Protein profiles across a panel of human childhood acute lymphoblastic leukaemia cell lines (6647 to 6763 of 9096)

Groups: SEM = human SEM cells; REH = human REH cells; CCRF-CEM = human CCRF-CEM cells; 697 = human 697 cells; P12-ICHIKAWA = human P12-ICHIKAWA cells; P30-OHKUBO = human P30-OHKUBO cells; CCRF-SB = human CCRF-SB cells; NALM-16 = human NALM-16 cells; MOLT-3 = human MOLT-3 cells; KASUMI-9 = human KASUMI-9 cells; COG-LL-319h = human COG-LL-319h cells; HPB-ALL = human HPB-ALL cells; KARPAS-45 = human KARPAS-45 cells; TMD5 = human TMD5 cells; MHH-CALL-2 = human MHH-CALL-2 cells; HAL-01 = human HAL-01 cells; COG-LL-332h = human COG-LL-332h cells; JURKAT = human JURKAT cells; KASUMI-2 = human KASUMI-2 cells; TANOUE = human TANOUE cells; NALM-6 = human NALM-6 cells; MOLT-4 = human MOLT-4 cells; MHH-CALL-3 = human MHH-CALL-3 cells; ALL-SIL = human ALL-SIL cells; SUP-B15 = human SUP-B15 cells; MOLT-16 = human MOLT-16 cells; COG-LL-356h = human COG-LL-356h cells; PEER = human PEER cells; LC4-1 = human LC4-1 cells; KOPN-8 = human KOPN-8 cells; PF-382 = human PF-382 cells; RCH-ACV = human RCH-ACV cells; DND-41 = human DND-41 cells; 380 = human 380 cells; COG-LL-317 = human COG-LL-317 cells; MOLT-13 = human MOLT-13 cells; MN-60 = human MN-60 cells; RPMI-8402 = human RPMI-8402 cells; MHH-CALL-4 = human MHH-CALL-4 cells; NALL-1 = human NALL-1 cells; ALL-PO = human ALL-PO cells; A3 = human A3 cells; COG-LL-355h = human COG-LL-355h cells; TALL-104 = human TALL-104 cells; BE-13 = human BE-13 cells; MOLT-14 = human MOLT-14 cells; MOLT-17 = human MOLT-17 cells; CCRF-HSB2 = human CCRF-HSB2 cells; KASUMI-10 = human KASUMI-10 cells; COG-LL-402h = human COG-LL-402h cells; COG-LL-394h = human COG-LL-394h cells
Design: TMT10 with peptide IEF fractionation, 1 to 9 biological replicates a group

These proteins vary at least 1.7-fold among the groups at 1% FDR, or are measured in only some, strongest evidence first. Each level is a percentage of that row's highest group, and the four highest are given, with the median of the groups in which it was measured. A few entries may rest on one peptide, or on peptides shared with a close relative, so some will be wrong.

LLGL1 Lethal(2) giant larvae protein homolog 1; KARPAS-45 (100), MOLT-3 (93), DND-41 (92), 697 (88), median of 51 (74)
DPM1 Dolichol-phosphate mannosyltransferase subunit 1; COG-LL-394h (100), TALL-104 (86), MOLT-3 (85), CCRF-CEM (85), median of 51 (68)
NR4A3 Nuclear receptor subfamily 4 group A member 3; TMD5 (100), KASUMI-9 (57), COG-LL-332h (21), HPB-ALL (21), median of 8 (19)
RAB28 Ras-related protein Rab-28; NALL-1 (100), MOLT-3 (100), P12-ICHIKAWA (96), ALL-SIL (85), median of 51 (68)
ZNF525 Zinc finger protein 525; P12-ICHIKAWA (100), KOPN-8 (93), MOLT-4 (92), RCH-ACV (90), median of 51 (65)
SYTL2 Synaptotagmin-like protein 2; P30-OHKUBO (100), TALL-104 (89), LC4-1 (66), NALM-16 (54), median of 21 (15)
ZNF548 Zinc finger protein 548; P12-ICHIKAWA (100), MOLT-13 (80), MOLT-3 (76), COG-LL-317 (73), median of 51 (56)
ZNF675 Zinc finger protein 675; COG-LL-394h (100), 380 (85), COG-LL-355h (82), REH (81), median of 51 (63)
MIER3 Mesoderm induction early response protein 3; COG-LL-355h (100), COG-LL-394h (98), HAL-01 (91), PF-382 (86), median of 51 (55)
JADE2 E3 ubiquitin-protein ligase Jade-2; NALL-1 (100), COG-LL-394h (91), MOLT-13 (86), RPMI-8402 (86), median of 51 (67)
NUDT18 8-oxo-dGDP phosphatase NUDT18; TALL-104 (100), KASUMI-10 (78), COG-LL-356h (75), P12-ICHIKAWA (74), median of 51 (48)
CLN8 Protein CLN8; KASUMI-10 (100), TALL-104 (58), A3 (55), MOLT-3 (48), median of 35 (31)
RBPJ Recombining binding protein suppressor of hairless; NALL-1 (100), TMD5 (94), RPMI-8402 (84), SEM (83), median of 51 (62)
SAP30L Histone deacetylase complex subunit SAP30L; SUP-B15 (100), HPB-ALL (79), COG-LL-394h (75), COG-LL-355h (64), median of 51 (45)
LRP10 Low-density lipoprotein receptor-related protein 10; NALM-16 (100), SEM (94), TALL-104 (91), COG-LL-355h (84), median of 51 (58)
OVCA2 Esterase OVCA2; TALL-104 (100), A3 (64), CCRF-SB (59), COG-LL-356h (57), median of 51 (44)
ARL13B ADP-ribosylation factor-like protein 13B; JURKAT (100), MOLT-16 (95), MOLT-3 (92), CCRF-CEM (91), median of 51 (63)
BLTP3B Bridge-like lipid transfer protein family member 3B; TALL-104 (100), CCRF-SB (99), NALM-6 (97), 697 (94), median of 51 (77)
HECTD4 HECT domain E3 ubiquitin protein ligase 4; ALL-PO (100), TALL-104 (99), KASUMI-10 (98), COG-LL-355h (98), median of 51 (80)
ATP5PD ATP synthase peripheral stalk subunit d, mitochondrial; MN-60 (100), COG-LL-355h (99), TALL-104 (99), MOLT-13 (96), median of 51 (78)
DNAJA3 DnaJ homolog subfamily A member 3, mitochondrial; TANOUE (100), KASUMI-10 (85), 697 (83), SEM (82), median of 51 (66)
ZNF607 Zinc finger protein 607; HPB-ALL (100), MOLT-14 (90), RCH-ACV (88), LC4-1 (84), median of 48 (66)
PEX6 Peroxisomal ATPase PEX6; ALL-PO (100), SEM (93), P30-OHKUBO (90), PF-382 (89), median of 51 (73)
KAT14 Cysteine-rich protein 2-binding protein; ALL-PO (100), P12-ICHIKAWA (98), MOLT-4 (95), DND-41 (90), median of 51 (76)
RBMXL1 RNA binding motif protein, X-linked-like-1; TMD5 (100), COG-LL-394h (94), COG-LL-402h (92), SUP-B15 (88), median of 51 (68)
ZNF611 Zinc finger protein 611; MOLT-14 (100), REH (86), DND-41 (84), SEM (83), median of 51 (66)
TACC3 Transforming acidic coiled-coil-containing protein 3; NALL-1 (100), KARPAS-45 (94), 380 (89), MHH-CALL-3 (81), median of 51 (62)
SHCBP1 SHC SH2 domain-binding protein 1; MHH-CALL-3 (100), KOPN-8 (97), SUP-B15 (94), HAL-01 (94), median of 51 (69)
MIDN Midnolin; KARPAS-45 (100), PF-382 (89), P12-ICHIKAWA (82), MOLT-3 (80), median of 46 (54)
STX5 Syntaxin-5; NALM-16 (100), MN-60 (93), TALL-104 (88), TANOUE (86), median of 51 (76)
NDUFA4 Cytochrome c oxidase subunit NDUFA4; COG-LL-402h (100), CCRF-HSB2 (85), TALL-104 (82), MHH-CALL-4 (81), median of 51 (58)
DCTN4 Dynactin subunit 4; TALL-104 (100), PF-382 (99), JURKAT (97), BE-13 (96), median of 51 (78)
TMSB4X Thymosin beta-4; CCRF-SB (100), COG-LL-356h (55), NALM-16 (55), COG-LL-317 (54), median of 51 (34)
CRISPLD1 Cysteine-rich secretory protein LCCL domain-containing 1; TMD5 (100), MOLT-13 (91), RCH-ACV (75), COG-LL-402h (70), median of 45 (35)
NDUFB1 NADH dehydrogenase [ubiquinone] 1 beta subcomplex subunit 1; MOLT-4 (100), MOLT-13 (99), MHH-CALL-4 (95), COG-LL-317 (90), median of 51 (77)
PSMD10 26S proteasome non-ATPase regulatory subunit 10; KASUMI-10 (100), ALL-PO (83), RPMI-8402 (82), MOLT-13 (81), median of 51 (65)
GCDH Glutaryl-CoA dehydrogenase, mitochondrial; ALL-PO (100), KASUMI-9 (99), KASUMI-10 (97), LC4-1 (94), median of 51 (74)
SYCP2L synaptonemal complex protein 2 like; COG-LL-402h (100), KASUMI-2 (78), COG-LL-355h (21), MOLT-4 (17), median of 15 (12)
METTL9 methyltransferase like 9; MOLT-13 (100), HPB-ALL (96), KASUMI-10 (94), LC4-1 (75), median of 51 (61)
PAIP2 Polyadenylate-binding protein-interacting protein 2; ALL-SIL (100), 697 (91), DND-41 (90), COG-LL-332h (89), median of 51 (70)
ZNF330 Zinc finger protein 330; MOLT-4 (100), MN-60 (94), PEER (92), A3 (87), median of 51 (69)
PANK2 Pantothenate kinase 2, mitochondrial; CCRF-CEM (100), TALL-104 (97), MOLT-3 (94), ALL-SIL (92), median of 51 (62)
CCL5 C-C motif chemokine 5; TALL-104 (100), ALL-PO (12), A3 (11), KARPAS-45 (10), median of 8 (10)
WDR26 WD repeat domain 26; ALL-PO (100), SUP-B15 (84), COG-LL-402h (84), COG-LL-319h (82), median of 51 (66)
RAF1 RAF proto-oncogene serine/threonine-protein kinase; RPMI-8402 (100), PEER (94), COG-LL-317 (93), CCRF-CEM (92), median of 51 (78)
ENPP1 Ectonucleotide pyrophosphatase/phosphodiesterase family member 1; KOPN-8 (100), KASUMI-2 (46), NALM-16 (41), MHH-CALL-3 (36), median of 45 (22)
BROX BRO1 domain-containing protein BROX; COG-LL-402h (100), COG-LL-319h (96), SUP-B15 (95), KASUMI-2 (83), median of 51 (60)
CACTIN Splicing factor Cactin; MOLT-4 (100), KARPAS-45 (90), MOLT-3 (85), ALL-SIL (83), median of 51 (69)
KANSL2 KAT8 regulatory NSL complex subunit 2; MOLT-4 (100), BE-13 (93), MOLT-14 (93), DND-41 (91), median of 51 (76)
ARRDC1 Arrestin domain-containing protein 1; KASUMI-10 (100), TALL-104 (96), MHH-CALL-3 (94), MOLT-17 (82), median of 51 (62)
GPR15 G-protein coupled receptor 15; CCRF-SB (100), COG-LL-356h (76), CCRF-HSB2 (55), MOLT-3 (18), median of 21 (13)
VPS11 VPS11 core subunit of CORVET and HOPS complexes; TALL-104 (100), KASUMI-10 (83), COG-LL-355h (82), MN-60 (76), median of 51 (61)
COX5A Cytochrome c oxidase subunit 5A, mitochondrial; KASUMI-10 (100), CCRF-HSB2 (96), COG-LL-402h (94), MOLT-13 (92), median of 51 (73)
PMPCB Mitochondrial-processing peptidase subunit beta; MN-60 (100), TANOUE (89), ALL-PO (86), 697 (85), median of 51 (66)
ZNF436 Zinc finger protein 436; SUP-B15 (100), RCH-ACV (77), COG-LL-319h (73), TMD5 (73), median of 51 (48)
KMT2E lysine methyltransferase 2E; NALM-16 (100), COG-LL-319h (79), HPB-ALL (77), KASUMI-2 (75), median of 51 (62)
PTP4A1 Protein tyrosine phosphatase type IVA 1; 380 (100), TMD5 (85), COG-LL-394h (83), HPB-ALL (83), median of 51 (61)
LATS1 Serine/threonine-protein kinase LATS1; MOLT-13 (100), 697 (100), CCRF-CEM (99), HPB-ALL (99), median of 51 (82)
SPNS1 Protein spinster homolog 1; NALM-16 (100), BE-13 (95), COG-LL-394h (95), KASUMI-10 (89), median of 51 (55)
GNL1 Guanine nucleotide-binding protein-like 1; MOLT-14 (100), MOLT-13 (98), JURKAT (97), BE-13 (97), median of 51 (72)
TERF2 Telomeric repeat-binding factor 2; MHH-CALL-4 (100), MHH-CALL-3 (99), 380 (95), COG-LL-402h (93), median of 51 (75)
MSL1 MSL complex subunit 1; COG-LL-402h (100), ALL-SIL (95), NALL-1 (92), P30-OHKUBO (87), median of 51 (71)
ADCK2 Uncharacterized aarF domain-containing protein kinase 2; MOLT-3 (100), MOLT-16 (76), NALL-1 (75), JURKAT (75), median of 51 (55)
BSDC1 BSD domain-containing protein 1; RPMI-8402 (100), DND-41 (87), NALM-16 (85), HAL-01 (85), median of 51 (66)
TFB2M Dimethyladenosine transferase 2, mitochondrial; KASUMI-2 (100), MN-60 (96), 697 (91), TANOUE (83), median of 51 (54)
ITGA11 Integrin alpha-11; TALL-104 (100), COG-LL-355h (13), A3 (12), REH (11), median of 8 (11)
DBF4 Protein DBF4 homolog A; TANOUE (100), 697 (95), KASUMI-2 (92), MOLT-3 (90), median of 51 (76)
FBXO5 F-box only protein 5; HPB-ALL (100), HAL-01 (92), MHH-CALL-3 (85), RCH-ACV (83), median of 51 (60)
HMGCR 3-hydroxy-3-methylglutaryl-coenzyme A reductase; KASUMI-10 (100), MOLT-4 (92), JURKAT (70), ALL-PO (62), median of 51 (36)
DNAJB14 DnaJ heat shock protein family (Hsp40) member B14; CCRF-SB (100), JURKAT (96), PEER (71), DND-41 (67), median of 50 (41)
FNTB Protein farnesyltransferase subunit beta; BE-13 (100), PEER (99), SEM (98), TANOUE (92), median of 51 (68)
ARHGAP17 Rho GTPase-activating protein 17; HPB-ALL (100), RCH-ACV (53), NALM-6 (53), 380 (53), median of 51 (29)
RPF2 Ribosome production factor 2 homolog; ALL-PO (100), ALL-SIL (81), TANOUE (81), MOLT-4 (80), median of 51 (62)
RCL1 RNA 3'-terminal phosphate cyclase-like protein; MN-60 (100), ALL-PO (95), COG-LL-356h (91), TANOUE (91), median of 51 (70)
GDF10 Growth/differentiation factor 10; CCRF-CEM (100), P12-ICHIKAWA (91), PF-382 (85), MOLT-3 (26), median of 22 (21)
ZNF513 Zinc finger protein 513; A3 (100), COG-LL-402h (66), COG-LL-355h (64), KASUMI-9 (63), median of 51 (43)
PAN2 PAN2-PAN3 deadenylation complex catalytic subunit PAN2; MHH-CALL-2 (100), KASUMI-10 (92), KOPN-8 (88), SEM (80), median of 51 (63)
CYB5D2 Neuferricin; ALL-PO (100), SEM (94), KARPAS-45 (80), COG-LL-332h (73), median of 45 (45)
UBE2T Ubiquitin-conjugating enzyme E2 T; 697 (100), HPB-ALL (100), MOLT-16 (94), TANOUE (90), median of 51 (66)
DTL denticleless E3 ubiquitin protein ligase homolog; JURKAT (100), MOLT-3 (87), 697 (86), MHH-CALL-3 (81), median of 51 (62)
PDS5A Sister chromatid cohesion protein PDS5 homolog A; NALL-1 (100), RPMI-8402 (90), CCRF-HSB2 (89), ALL-PO (89), median of 51 (80)
SLIRP SRA stem-loop-interacting RNA-binding protein, mitochondrial; TANOUE (100), PEER (88), 697 (85), CCRF-SB (81), median of 51 (64)
PIBF1 Progesterone-induced-blocking factor 1; KARPAS-45 (100), TANOUE (100), 697 (99), PF-382 (98), median of 51 (83)
PCSK5 proprotein convertase subtilisin/kexin type 5; COG-LL-332h (100), HPB-ALL (58), COG-LL-317 (42), COG-LL-319h (37), median of 13 (25)
AP1S1 adaptor related protein complex 1 subunit sigma 1; TALL-104 (100), COG-LL-394h (97), P12-ICHIKAWA (88), LC4-1 (85), median of 51 (67)
CLTC Clathrin heavy chain 1; NALM-6 (100), BE-13 (98), P30-OHKUBO (97), MHH-CALL-2 (96), median of 51 (81)
KRBA1 KRAB-A domain containing 1; COG-LL-402h (100), MOLT-4 (99), COG-LL-355h (85), HPB-ALL (83), median of 45 (52)
L3MBTL2 Lethal(3)malignant brain tumor-like protein 2; KARPAS-45 (100), MOLT-4 (100), COG-LL-394h (100), MOLT-3 (99), median of 51 (79)
METTL4 N(6)-adenine-specific methyltransferase METTL4; HPB-ALL (100), MHH-CALL-2 (100), COG-LL-317 (92), DND-41 (92), median of 51 (62)
NDST2 Bifunctional heparan sulfate N-deacetylase/N-sulfotransferase 2; MOLT-13 (100), MOLT-14 (85), CCRF-SB (84), COG-LL-317 (81), median of 51 (47)
AGTRAP Type-1 angiotensin II receptor-associated protein; TALL-104 (100), TANOUE (36), RPMI-8402 (34), MHH-CALL-4 (34), median of 51 (25)
CCDC136 Coiled-coil domain-containing protein 136; TANOUE (100), PEER (72), MOLT-14 (58), COG-LL-317 (57), median of 51 (45)
TRMT2B tRNA (uracil-5-)-methyltransferase homolog B; TMD5 (100), ALL-PO (97), MOLT-3 (96), KASUMI-10 (95), median of 51 (64)
RABGEF1 Rab5 GDP/GTP exchange factor; CCRF-SB (100), KASUMI-2 (97), MHH-CALL-2 (95), KASUMI-10 (92), median of 51 (74)
GTF2A1 Transcription initiation factor IIA subunit 1; DND-41 (100), PF-382 (94), MOLT-4 (83), MOLT-3 (82), median of 51 (62)
ZSCAN31 Zinc finger and SCAN domain-containing protein 31; MHH-CALL-4 (100), COG-LL-402h (86), COG-LL-319h (82), KASUMI-9 (79), median of 51 (53)
XYLT2 Xylosyltransferase 2; ALL-PO (100), MHH-CALL-3 (87), RPMI-8402 (79), COG-LL-356h (77), median of 51 (59)
AREL1 Apoptosis-resistant E3 ubiquitin protein ligase 1; TALL-104 (100), MOLT-13 (95), NALM-16 (90), COG-LL-355h (85), median of 51 (63)
ZCCHC9 Zinc finger CCHC domain-containing protein 9; COG-LL-356h (100), CCRF-SB (98), BE-13 (97), MN-60 (93), median of 51 (74)
IFNAR1 Interferon alpha/beta receptor 1; COG-LL-317 (100), NALM-16 (83), KOPN-8 (80), COG-LL-394h (76), median of 51 (56)
USP35 Ubiquitin carboxyl-terminal hydrolase 35; TALL-104 (100), COG-LL-317 (94), COG-LL-332h (74), MOLT-13 (64), median of 51 (40)
DUSP11 RNA/RNP complex-1-interacting phosphatase; NALM-6 (100), HPB-ALL (94), PEER (89), TANOUE (87), median of 51 (73)
ARHGEF5 Rho guanine nucleotide exchange factor 5; COG-LL-355h (100), COG-LL-317 (98), CCRF-SB (93), TMD5 (92), median of 45 (38)
NOL8 Nucleolar protein 8; TANOUE (100), ALL-PO (92), MOLT-4 (91), MN-60 (90), median of 51 (73)
IPP Actin-binding protein IPP; KARPAS-45 (100), MOLT-17 (100), MOLT-3 (98), CCRF-SB (93), median of 51 (63)
MAIP1 m-AAA protease-interacting protein 1, mitochondrial; KASUMI-10 (100), 697 (99), TANOUE (97), MN-60 (96), median of 51 (70)
NTAN1 Protein N-terminal asparagine amidohydrolase; TALL-104 (100), KARPAS-45 (79), COG-LL-355h (76), COG-LL-394h (76), median of 51 (63)
CCNG1 Cyclin-G1; MOLT-17 (100), KASUMI-10 (83), SEM (83), CCRF-HSB2 (82), median of 46 (49)
GRSF1 G-rich sequence factor 1; RPMI-8402 (100), KARPAS-45 (98), JURKAT (96), MOLT-17 (96), median of 51 (65)
RGN Regucalcin; COG-LL-394h (100), COG-LL-355h (94), TALL-104 (79), COG-LL-402h (73), median of 44 (24)
CARM1 Histone-arginine methyltransferase CARM1; COG-LL-356h (100), CCRF-SB (98), TANOUE (90), 697 (89), median of 51 (66)
PAXBP1 PAX3- and PAX7-binding protein 1; HPB-ALL (100), MHH-CALL-2 (93), ALL-PO (90), P30-OHKUBO (87), median of 51 (75)
VPS13D Intermembrane lipid transfer protein VPS13D; P12-ICHIKAWA (100), RPMI-8402 (98), TALL-104 (97), CCRF-HSB2 (91), median of 51 (72)
TIMELESS Protein timeless homolog; MOLT-3 (100), A3 (99), MOLT-4 (99), NALM-6 (97), median of 51 (77)
ZNF217 zinc finger protein 217; KARPAS-45 (100), KASUMI-9 (79), COG-LL-394h (79), MHH-CALL-2 (76), median of 45 (46)
SHKBP1 SH3KBP1 binding protein 1; KOPN-8 (100), MOLT-16 (98), P12-ICHIKAWA (95), A3 (94), median of 51 (74)
EPC1 Enhancer of polycomb homolog 1; COG-LL-402h (100), COG-LL-394h (96), COG-LL-319h (94), MHH-CALL-4 (91), median of 51 (80)